Title: Polar metabolites in Drosophila heads with neuronal α-synuclein and glial Ak1 knockdown

Adult fruit fly heads were profiled from four genotypes: controls, flies with glial knockdown of adenylate kinase 1 (Ak1), flies expressing human α-synuclein in neurons as a Parkinson's disease model, and α-synuclein flies that also carry the glial Ak1 knockdown. Ak1 interconverts ADP with ATP and AMP, so lowering it in glia is expected to shift purine balance, and the study links this knockdown to higher brain adenosine and protection from α-synuclein toxicity. This profile covers small polar molecules measured by HILIC LC-MS in positive ion mode.

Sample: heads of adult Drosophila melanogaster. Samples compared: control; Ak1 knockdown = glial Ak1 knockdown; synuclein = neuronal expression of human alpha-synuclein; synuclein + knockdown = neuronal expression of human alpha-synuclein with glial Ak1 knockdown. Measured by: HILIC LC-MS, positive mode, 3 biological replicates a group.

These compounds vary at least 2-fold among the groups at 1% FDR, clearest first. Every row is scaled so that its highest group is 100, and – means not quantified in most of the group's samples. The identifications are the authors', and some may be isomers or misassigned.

PC P-36:5 or PC O-36:6: control = 100, Ak1 knockdown = 90, synuclein = 5, synuclein + knockdown = 3; N-Acetylaspartic acid: control = 35, Ak1 knockdown = 5, synuclein = 100, synuclein + knockdown = 45; GlcCer 18:1;O2/20:0: control = 8, Ak1 knockdown = 90, synuclein = 13, synuclein + knockdown = 100; Hexose: control = 27, Ak1 knockdown = 100, synuclein = 100, synuclein + knockdown = 91; N-Acetylserotonin: control = 24, Ak1 knockdown = 100, synuclein = 37, synuclein + knockdown = 93; GlcCer 18:1;O2/18:0: control = 29, Ak1 knockdown = 80, synuclein = 36, synuclein + knockdown = 100; Kynurenic acid: control = 23, Ak1 knockdown = 100, synuclein = 23, synuclein + knockdown = 54; PC P-34:2 or PC O-34:3: control = 100, Ak1 knockdown = 73, synuclein = 50, synuclein + knockdown = 26; Putrescine: control = 29, Ak1 knockdown = 81, synuclein = 35, synuclein + knockdown = 100.
Methionine sulfoxide: control = 32, Ak1 knockdown = 54, synuclein = 50, synuclein + knockdown = 100; Hydroxyproline: control = 19, Ak1 knockdown = 100, synuclein = 20, synuclein + knockdown = 27; N2,N2-Dimethylguanosine: control = 26, Ak1 knockdown = 90, synuclein = 47, synuclein + knockdown = 100; Adenosine: control = 35, Ak1 knockdown = 100, synuclein = 60, synuclein + knockdown = 89; N-Acetylarginine: control = 39, Ak1 knockdown = 53, synuclein = 46, synuclein + knockdown = 100; Glutamine: control = 49, Ak1 knockdown = 38, synuclein = 88, synuclein + knockdown = 100; 3-Methylhistidine: control = 42, Ak1 knockdown = 79, synuclein = 60, synuclein + knockdown = 100; 1-Methylhistamine: control = 43, Ak1 knockdown = 100, synuclein = 43, synuclein + knockdown = 83; Sucrose: control = 30, Ak1 knockdown = 100, synuclein = 44, synuclein + knockdown = 84.
2-Aminooctanoic acid: control = 74, Ak1 knockdown = 100, synuclein = 43, synuclein + knockdown = 58; 5-Aminolevulinic acid: control = 100, Ak1 knockdown = 83, synuclein = 46, synuclein + knockdown = 65; N-Acetylhistidine: control = 100, Ak1 knockdown = 49, synuclein = 57, synuclein + knockdown = 69.

Adenosine is lowest in controls and highest in the two Ak1 knockdown groups, in line with the proposed mechanism. An ether-linked phosphatidylcholine (PC P-36:5 or O-36:6) is nearly lost in both α-synuclein genotypes, while N-acetylaspartic acid peaks in α-synuclein flies without the knockdown. The genotypes carry different transgenes and drivers, so some differences may reflect genetic background rather than the manipulations themselves.